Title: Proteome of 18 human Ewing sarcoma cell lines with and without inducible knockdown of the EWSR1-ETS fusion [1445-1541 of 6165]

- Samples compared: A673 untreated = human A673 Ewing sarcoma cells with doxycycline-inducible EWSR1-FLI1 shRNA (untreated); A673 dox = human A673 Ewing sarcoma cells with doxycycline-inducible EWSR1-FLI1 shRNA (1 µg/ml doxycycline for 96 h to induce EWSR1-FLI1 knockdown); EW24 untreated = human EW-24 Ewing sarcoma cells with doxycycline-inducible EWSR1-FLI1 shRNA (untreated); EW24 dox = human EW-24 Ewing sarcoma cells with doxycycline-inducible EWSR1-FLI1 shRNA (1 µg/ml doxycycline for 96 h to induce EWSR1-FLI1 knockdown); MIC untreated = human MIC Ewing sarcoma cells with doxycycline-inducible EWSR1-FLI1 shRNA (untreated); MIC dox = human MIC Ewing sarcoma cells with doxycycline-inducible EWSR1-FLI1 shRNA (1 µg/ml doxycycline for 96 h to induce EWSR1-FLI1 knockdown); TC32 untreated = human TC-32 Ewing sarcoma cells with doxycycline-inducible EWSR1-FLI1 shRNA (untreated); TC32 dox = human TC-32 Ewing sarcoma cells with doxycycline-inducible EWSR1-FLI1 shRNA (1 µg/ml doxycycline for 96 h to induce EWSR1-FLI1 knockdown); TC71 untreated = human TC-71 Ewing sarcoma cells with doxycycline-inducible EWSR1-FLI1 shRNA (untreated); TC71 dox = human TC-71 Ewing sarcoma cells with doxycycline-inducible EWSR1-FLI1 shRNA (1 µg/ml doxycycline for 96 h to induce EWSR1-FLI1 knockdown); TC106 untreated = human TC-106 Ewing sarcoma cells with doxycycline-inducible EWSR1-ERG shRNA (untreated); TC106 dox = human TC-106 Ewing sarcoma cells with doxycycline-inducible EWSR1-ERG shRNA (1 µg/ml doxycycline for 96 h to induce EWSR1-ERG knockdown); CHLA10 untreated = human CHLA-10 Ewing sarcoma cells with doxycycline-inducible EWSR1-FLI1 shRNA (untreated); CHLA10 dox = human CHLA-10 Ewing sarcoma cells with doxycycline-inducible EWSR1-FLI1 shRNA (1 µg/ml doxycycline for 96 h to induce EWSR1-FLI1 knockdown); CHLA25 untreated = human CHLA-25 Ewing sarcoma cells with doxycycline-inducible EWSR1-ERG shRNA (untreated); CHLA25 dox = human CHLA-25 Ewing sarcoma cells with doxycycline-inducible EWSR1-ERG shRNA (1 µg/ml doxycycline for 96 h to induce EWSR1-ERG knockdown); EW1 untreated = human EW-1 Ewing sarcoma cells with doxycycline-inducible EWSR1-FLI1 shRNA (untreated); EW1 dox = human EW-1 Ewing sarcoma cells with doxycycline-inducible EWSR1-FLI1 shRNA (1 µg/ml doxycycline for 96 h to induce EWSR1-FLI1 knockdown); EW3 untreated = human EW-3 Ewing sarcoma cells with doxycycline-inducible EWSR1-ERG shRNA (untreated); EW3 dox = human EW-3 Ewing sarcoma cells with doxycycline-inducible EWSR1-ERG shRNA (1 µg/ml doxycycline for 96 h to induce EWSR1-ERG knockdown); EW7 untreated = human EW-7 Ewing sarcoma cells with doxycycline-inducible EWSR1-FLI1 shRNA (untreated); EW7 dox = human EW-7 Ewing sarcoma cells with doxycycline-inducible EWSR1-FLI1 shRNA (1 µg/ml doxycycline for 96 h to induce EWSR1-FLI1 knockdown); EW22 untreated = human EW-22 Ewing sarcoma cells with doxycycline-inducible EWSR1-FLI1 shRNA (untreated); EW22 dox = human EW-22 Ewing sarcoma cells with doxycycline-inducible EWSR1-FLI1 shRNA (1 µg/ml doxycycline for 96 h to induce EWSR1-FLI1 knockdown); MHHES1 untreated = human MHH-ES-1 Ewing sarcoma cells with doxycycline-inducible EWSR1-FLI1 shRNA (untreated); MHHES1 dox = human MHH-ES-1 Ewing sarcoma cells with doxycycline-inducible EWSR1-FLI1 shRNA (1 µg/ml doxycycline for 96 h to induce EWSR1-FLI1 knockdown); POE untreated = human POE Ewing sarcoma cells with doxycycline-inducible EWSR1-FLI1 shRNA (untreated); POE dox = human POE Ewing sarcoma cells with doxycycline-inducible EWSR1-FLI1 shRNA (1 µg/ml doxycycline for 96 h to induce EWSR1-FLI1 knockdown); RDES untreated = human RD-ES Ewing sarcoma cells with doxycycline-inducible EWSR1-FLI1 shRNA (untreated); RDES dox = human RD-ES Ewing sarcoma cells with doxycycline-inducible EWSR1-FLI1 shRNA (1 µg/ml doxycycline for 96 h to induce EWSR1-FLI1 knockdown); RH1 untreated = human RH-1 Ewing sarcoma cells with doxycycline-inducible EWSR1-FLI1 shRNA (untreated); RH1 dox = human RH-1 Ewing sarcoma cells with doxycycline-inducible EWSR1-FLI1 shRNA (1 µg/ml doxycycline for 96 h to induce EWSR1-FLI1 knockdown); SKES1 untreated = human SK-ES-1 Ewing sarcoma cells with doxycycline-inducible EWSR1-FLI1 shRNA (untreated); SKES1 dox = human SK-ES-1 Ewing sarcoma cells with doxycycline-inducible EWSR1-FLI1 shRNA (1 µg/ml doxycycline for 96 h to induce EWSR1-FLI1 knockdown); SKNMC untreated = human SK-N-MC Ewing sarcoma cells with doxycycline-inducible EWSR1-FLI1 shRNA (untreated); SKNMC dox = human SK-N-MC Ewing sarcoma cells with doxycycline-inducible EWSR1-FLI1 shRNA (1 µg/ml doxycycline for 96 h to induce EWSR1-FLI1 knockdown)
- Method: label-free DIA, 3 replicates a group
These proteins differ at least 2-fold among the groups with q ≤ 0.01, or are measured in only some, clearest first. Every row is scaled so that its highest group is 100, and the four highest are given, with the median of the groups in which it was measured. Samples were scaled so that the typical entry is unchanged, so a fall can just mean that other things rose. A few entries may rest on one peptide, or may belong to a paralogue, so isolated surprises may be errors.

- WASF1 – Actin-binding protein WASF1 [Q92558] | POE dox (100), EW3 dox (90), EW24 untreated (89), EW24 dox (88), median of 36 (56)
- SNX4 – Sorting nexin-4 [O95219] | TC32 dox (100), TC32 untreated (99), CHLA10 untreated (95), TC71 dox (94), median of 24 (62)
- ILK – Scaffold protein ILK [Q13418] | A673 dox (100), POE dox (74), A673 untreated (66), RDES dox (65), median of 36 (31)
- PPAT – Amidophosphoribosyltransferase [Q06203] | MIC dox (100), RH1 dox (98), POE untreated (92), MIC untreated (89), median of 36 (50)
- GNAQ – Guanine nucleotide-binding protein G(q) subunit alpha [P50148] | SKES1 dox (100), POE dox (88), TC32 dox (83), EW3 untreated (82), median of 32 (43)
- CCDC50 – Coiled-coil domain-containing protein 50 [Q8IVM0] | RDES dox (100), A673 dox (71), RDES untreated (44), EW1 untreated (39), median of 32 (18)
- CORO1B – Coronin-1B [Q9BR76] | CHLA25 dox (100), SKNMC dox (86), A673 dox (82), CHLA25 untreated (80), median of 36 (54)
- PKM – Pyruvate kinase PKM [P14618] | CHLA25 dox (100), CHLA25 untreated (76), A673 dox (67), TC106 dox (65), median of 36 (35)
- SHMT1 – Serine hydroxymethyltransferase, cytosolic [P34896] | TC32 dox (100), TC32 untreated (99), SKES1 untreated (99), SKES1 dox (98), median of 34 (48)
- MKLN1 – Muskelin [Q9UL63] | RH1 untreated (100), MHHES1 untreated (90), RH1 dox (86), RDES untreated (78), median of 34 (51)
- BZW2 – eIF5-mimic protein 1 [Q9Y6E2] | RDES untreated (100), RH1 dox (95), EW7 untreated (88), POE untreated (87), median of 36 (49)
- SLMAP – Sarcolemmal membrane-associated protein [Q14BN4] | EW3 dox (100), EW3 untreated (55), EW22 untreated (33), EW22 dox (26), median of 24 (15)
- PNPLA6 – Patatin-like phospholipase domain-containing protein 6 [Q8IY17] | CHLA25 dox (100), A673 dox (69), CHLA10 dox (64), CHLA10 untreated (55), median of 22 (34)
- RSL24D1 – Probable ribosome biogenesis protein RLP24 [Q9UHA3] | EW1 untreated (100), EW1 dox (81), TC71 untreated (80), SKES1 untreated (75), median of 36 (43)
- SART3 – Spliceosome associated factor 3, U4/U6 recycling protein [Q15020] | POE dox (100), POE untreated (90), EW24 untreated (84), EW24 dox (78), median of 36 (38)
- GFUS – GDP-L-fucose synthase [Q13630] | EW3 dox (100), A673 dox (96), SKNMC dox (94), EW7 dox (90), median of 36 (58)
- NXF1 – Nuclear RNA export factor 1 [Q9UBU9] | EW22 untreated (100), TC106 untreated (93), CHLA25 dox (92), CHLA25 untreated (90), median of 36 (18)
- STRN3 – Striatin-3 [Q13033] | EW3 dox (100), EW3 untreated (91), MIC dox (71), EW24 untreated (69), median of 34 (30)
- AARS2 – Alanine--tRNA ligase, mitochondrial [Q5JTZ9] | CHLA10 dox (100), CHLA10 untreated (85), EW22 dox (81), EW22 untreated (73), median of 36 (28)
- MSI2 – RNA-binding protein Musashi homolog 2 [Q96DH6] | EW7 dox (100), TC106 untreated (61), TC106 dox (60), EW7 untreated (60), median of 36 (26)
- ACAT1 – Acetyl-CoA acetyltransferase, mitochondrial [P24752] | SKNMC dox (100), A673 untreated (95), A673 dox (92), SKNMC untreated (82), median of 36 (42)
- BUD23 – 18S rRNA (guanine-N(7))-methyltransferase [O43709] | TC71 untreated (100), TC71 dox (89), RDES untreated (77), RH1 dox (65), median of 36 (38)
- ELMOD2 – ELMO domain-containing protein 2 [Q8IZ81] | CHLA10 untreated (100), EW7 untreated (80), POE untreated (79), CHLA10 dox (72), median of 36 (42)
- FHIP2A – FHF complex subunit HOOK interacting protein 2A [Q5W0V3] | POE untreated (100), RDES dox (72), SKES1 untreated (72), EW3 dox (71), median of 36 (43)
- ADD1 – Alpha-adducin [P35611] | EW3 dox (100), EW3 untreated (92), EW22 dox (86), EW24 dox (84), median of 36 (50)
- RABEPK – Rab9 effector protein with kelch motifs [Q7Z6M1] | TC32 dox (100), TC32 untreated (71), RDES dox (44), SKNMC untreated (40), median of 26 (21)
- DLGAP5 – Disks large-associated protein 5 [Q15398] | RH1 untreated (100), RDES dox (88), RDES untreated (86), RH1 dox (80), median of 30 (40)
- TRIM16 – Tripartite motif-containing protein 16 [O95361] | RDES dox (100), TC32 dox (94), A673 dox (75), RDES untreated (51), median of 28 (19)
- NHLRC2 – NHL repeat-containing protein 2 [Q8NBF2] | EW7 dox (100), EW7 untreated (89), A673 untreated (86), A673 dox (68), median of 36 (35)
- LDAH – Lipid droplet-associated hydrolase [Q9H6V9] | CHLA25 dox (100), SKES1 dox (98), SKES1 untreated (93), CHLA25 untreated (85), median of 36 (57)
- DMAC1 – Distal membrane-arm assembly complex protein 1 [Q96GE9] | EW1 untreated (100), RDES untreated (76), SKNMC untreated (76), EW1 dox (73), median of 30 (50)
- ALDH9A1 – 4-trimethylaminobutyraldehyde dehydrogenase [P49189] | CHLA10 dox (100), CHLA10 untreated (89), MHHES1 dox (65), MIC dox (57), median of 36 (28)
- KHDRBS3 – KH domain-containing, RNA-binding, signal transduction-associated protein 3 [O75525] | EW3 dox (100), EW3 untreated (72), TC32 dox (60), CHLA25 dox (59), median of 36 (38)
- ECD – Protein ecdysoneless homolog [O95905] | RDES dox (100), RH1 untreated (97), RH1 dox (93), EW7 untreated (83), median of 32 (54)
- SUZ12 – Polycomb protein SUZ12 [Q15022] | RH1 untreated (100), RH1 dox (100), MIC dox (67), EW24 untreated (66), median of 36 (42)
- LSM8 – U6 snRNA-associated Sm-like protein LSm8 [O95777] | TC106 dox (100), TC106 untreated (52), EW7 untreated (36), EW7 dox (32), median of 36 (16)
- SRFBP1 – Serum response factor-binding protein 1 [Q8NEF9] | RDES dox (100), RDES untreated (81), TC106 untreated (59), EW1 untreated (59), median of 36 (35)
- FAM8A1 – Protein FAM8A1 [Q9UBU6] | SKNMC untreated (100), SKNMC dox (95), EW22 dox (88), CHLA10 dox (59), median of 34 (25)
- PHLDB1 – Pleckstrin homology-like domain family B member 1 [Q86UU1] | POE dox (100), A673 dox (86), POE untreated (76), RDES dox (74), median of 36 (29)
- RRP7A – Ribosomal RNA-processing protein 7 homolog A [Q9Y3A4] | EW1 untreated (100), TC71 untreated (98), RDES untreated (89), EW1 dox (85), median of 32 (41)
- AGO2 – Protein argonaute-2 [Q9UKV8] | RDES dox (100), EW7 dox (73), MHHES1 dox (70), EW7 untreated (65), median of 32 (39)
- FTO – Alpha-ketoglutarate-dependent dioxygenase FTO [Q9C0B1] | EW3 dox (100), RH1 dox (87), RH1 untreated (86), SKNMC dox (83), median of 36 (54)
- TTC33 – Tetratricopeptide repeat protein 33 [Q6PID6] | MIC untreated (100), MIC dox (70), POE untreated (51), EW1 untreated (48), median of 14 (28)
- DYNLT1 – Dynein light chain Tctex-type 1 [P63172] | RDES dox (100), RDES untreated (100), EW3 dox (81), A673 dox (66), median of 36 (36)
- PANK4 – 4'-phosphopantetheine phosphatase [Q9NVE7] | SKNMC untreated (100), SKNMC dox (96), TC106 dox (84), MIC untreated (73), median of 34 (37)
- PRX – Periaxin [Q9BXM0] | EW7 dox (100), EW3 dox (83), A673 dox (82), CHLA10 dox (80), median of 36 (44)
- LANCL1 – Glutathione S-transferase LANCL1 [O43813] | CHLA10 dox (100), MIC dox (80), CHLA10 untreated (74), MIC untreated (71), median of 36 (37)
- GUK1 – Guanylate kinase [Q16774] | EW7 dox (100), TC106 dox (95), TC32 dox (95), TC32 untreated (94), median of 36 (36)
- CKB – Creatine kinase B-type [P12277] | MIC untreated (100), MIC dox (99), CHLA25 dox (95), SKES1 untreated (95), median of 34 (41)
- CTSA – Lysosomal protective protein [P10619] | EW3 dox (100), EW1 dox (97), A673 dox (96), EW22 dox (76), median of 36 (50)
- KNOP1 – Lysine-rich nucleolar protein 1 [Q1ED39] | EW1 untreated (100), SKNMC dox (89), EW1 dox (88), TC71 untreated (86), median of 22 (52)
- SH3GL1 – Endophilin-A2 [Q99961] | POE untreated (100), POE dox (74), CHLA10 untreated (53), CHLA10 dox (42), median of 36 (22)
- PPP1R14B – Protein phosphatase 1 regulatory subunit 14B [Q96C90] | RDES dox (100), A673 dox (81), RDES untreated (60), MHHES1 dox (54), median of 36 (31)
- SRPK2 – SRSF protein kinase 2 [P78362] | RH1 untreated (100), EW7 untreated (92), RH1 dox (91), POE untreated (75), median of 34 (28)
- GNL2 – Nucleolar GTP-binding protein 2 [Q13823] | SKES1 untreated (100), SKES1 dox (87), TC106 untreated (83), EW1 untreated (69), median of 36 (42)
- FLYWCH2 – FLYWCH family member 2 [Q96CP2] | EW22 dox (100), EW22 untreated (81), SKNMC dox (70), SKNMC untreated (55), median of 36 (30)
- FN3KRP – Ketosamine-3-kinase [Q9HA64] | TC71 dox (100), RDES dox (93), TC106 untreated (89), TC106 dox (81), median of 36 (27)
- WWOX – WW domain-containing oxidoreductase [Q9NZC7] | SKNMC untreated (100), SKNMC dox (86), A673 dox (60), A673 untreated (48), median of 18 (27)
- RNF113A – E3 ubiquitin-protein ligase RNF113A [O15541] | CHLA10 dox (100), CHLA10 untreated (97), SKNMC untreated (39), EW3 dox (35), median of 20 (13)
- PATL1 – Protein PAT1 homolog 1 [Q86TB9] | A673 untreated (100), A673 dox (77), MIC untreated (77), MHHES1 untreated (75), median of 36 (42)
- RNASET2 – Ribonuclease T2 [O00584] | A673 dox (100), EW22 dox (83), EW22 untreated (46), SKES1 dox (40), median of 18 (20)
- SORD – Sorbitol dehydrogenase [Q00796] | POE untreated (100), TC106 untreated (86), POE dox (83), TC106 dox (73), median of 36 (25)
- MPZL1 – Myelin protein zero-like protein 1 [O95297] | EW22 dox (100), EW22 untreated (73), TC32 dox (62), TC32 untreated (57), median of 22 (30)
- PRORP – Mitochondrial ribonuclease P catalytic subunit [O15091] | TC71 untreated (100), TC71 dox (95), MHHES1 dox (81), CHLA10 dox (76), median of 26 (46)
- DUSP3 – Dual specificity protein phosphatase 3 [P51452] | POE untreated (100), POE dox (83), RH1 untreated (73), RH1 dox (73), median of 26 (24)
- UBR7 – Putative E3 ubiquitin-protein ligase UBR7 [Q8N806] | EW3 untreated (100), MIC untreated (99), MIC dox (84), EW3 dox (70), median of 34 (47)
- POLR2L – DNA-directed RNA polymerases I, II, and III subunit RPABC5 [P62875] | TC106 dox (100), TC106 untreated (94), EW7 untreated (63), EW7 dox (56), median of 34 (21)
- PPP1R9B – Neurabin-2 [Q96SB3] | TC106 untreated (100), TC106 dox (93), EW7 untreated (82), EW7 dox (63), median of 34 (30)
- RNPEP – Aminopeptidase B [Q9H4A4] | TC32 untreated (100), TC32 dox (89), RDES dox (73), MHHES1 dox (66), median of 36 (37)
- MSTO1 – Protein misato homolog 1 [Q9BUK6] | TC32 untreated (100), CHLA10 untreated (94), EW3 untreated (89), TC32 dox (85), median of 36 (52)
- PTDSS2 – Phosphatidylserine synthase 2 [Q9BVG9] | EW7 untreated (100), POE untreated (95), EW7 dox (88), POE dox (77), median of 34 (43)
- ARHGEF11 – Rho guanine nucleotide exchange factor 11 [O15085] | CHLA10 dox (100), CHLA10 untreated (79), EW7 dox (65), EW7 untreated (42), median of 18 (27)
- CXADR – Coxsackievirus and adenovirus receptor [P78310] | POE dox (100), EW22 untreated (44), MHHES1 dox (36), EW22 dox (33), median of 32 (21)
- TKFC – Triokinase/FMN cyclase [Q3LXA3] | A673 dox (100), A673 untreated (95), TC71 dox (93), CHLA25 dox (91), median of 36 (33)
- TUBB4A – Tubulin beta-4A chain [P04350] | EW3 dox (100), CHLA25 dox (79), EW7 dox (70), EW3 untreated (69), median of 36 (41)
- NUDT5 – ADP-sugar pyrophosphatase [Q9UKK9] | CHLA25 untreated (100), CHLA25 dox (99), EW7 dox (57), EW7 untreated (52), median of 36 (25)
- APP – Amyloid-beta precursor protein [P05067] | EW24 dox (100), EW24 untreated (93), EW22 dox (70), TC71 dox (55), median of 36 (29)
- HERC4 – Probable E3 ubiquitin-protein ligase HERC4 [Q5GLZ8] | TC32 untreated (100), EW7 dox (99), EW7 untreated (86), TC32 dox (80), median of 36 (22)
- HSDL1 – Inactive hydroxysteroid dehydrogenase-like protein 1 [Q3SXM5] | EW1 dox (100), EW1 untreated (83), EW22 dox (74), EW22 untreated (62), median of 36 (35)
- POGLUT2 – Protein O-glucosyltransferase 2 [Q6UW63] | RDES dox (100), TC71 dox (83), RDES untreated (74), TC71 untreated (71), median of 32 (25)
- KATNB1 – Katanin p80 WD40 repeat-containing subunit B1 [Q9BVA0] | EW3 untreated (100), EW3 dox (76), CHLA25 untreated (71), CHLA25 dox (60), median of 22 (34)
- KRT8 – Keratin, type II cytoskeletal 8 [P05787] | EW7 untreated (100), A673 untreated (96), A673 dox (95), EW7 dox (53), median of 16 (7)
- NDRG3 – Protein NDRG3 [Q9UGV2] | MIC dox (100), MIC untreated (90), EW7 dox (82), TC71 untreated (82), median of 36 (42)
- CTDP1 – RNA polymerase II subunit A C-terminal domain phosphatase [Q9Y5B0] | EW24 dox (100), EW24 untreated (95), POE dox (60), POE untreated (55), median of 36 (38)
- MARK3 – MAP/microtubule affinity-regulating kinase 3 [P27448] | SKES1 untreated (100), SKES1 dox (80), TC71 untreated (78), EW22 untreated (77), median of 34 (46)
- PIR – Pirin [O00625] | A673 dox (100), TC32 untreated (81), TC71 dox (80), TC106 dox (78), median of 22 (44)
- PC – Pyruvate carboxylase, mitochondrial [P11498] | SKNMC untreated (100), SKNMC dox (94), SKES1 dox (52), SKES1 untreated (47), median of 36 (29)
- ANXA5 – Annexin A5 [P08758] | RDES dox (100), EW7 dox (93), A673 dox (82), EW7 untreated (67), median of 36 (25)
- FOXRED1 – FAD-dependent oxidoreductase domain-containing protein 1 [Q96CU9] | SKNMC dox (100), SKNMC untreated (82), MHHES1 dox (78), MHHES1 untreated (62), median of 30 (34)
- PEF1 – Peflin [Q9UBV8] | CHLA25 untreated (100), CHLA25 dox (96), EW7 dox (84), EW22 untreated (79), median of 36 (39)
- SFXN1 – Sideroflexin-1 [Q9H9B4] | TC32 dox (100), EW3 dox (92), SKNMC dox (82), TC32 untreated (80), median of 36 (60)
- CHLSN – Protein cholesin [Q9BRJ6] | RH1 untreated (100), POE untreated (95), RH1 dox (94), POE dox (89), median of 36 (62)
- SAAL1 – Protein SAAL1 [Q96ER3] | TC106 dox (100), TC106 untreated (94), EW1 untreated (67), TC71 untreated (65), median of 36 (37)
- IDH2 – Isocitrate dehydrogenase [NADP], mitochondrial [P48735] | SKNMC dox (100), SKNMC untreated (87), POE dox (44), EW22 dox (42), median of 36 (25)
- AP1S1 – AP-1 complex subunit sigma-1A [P61966] | SKNMC untreated (100), EW7 dox (88), CHLA10 untreated (85), EW7 untreated (83), median of 36 (38)
- GPALPP1 – GPALPP motifs-containing protein 1 [Q8IXQ4] | CHLA10 dox (100), EW1 dox (96), CHLA25 untreated (93), TC71 untreated (91), median of 26 (54)
- STARD7 – StAR-related lipid transfer protein 7, mitochondrial [Q9NQZ5] | A673 dox (100), A673 untreated (62), RDES dox (56), RDES untreated (43), median of 34 (23)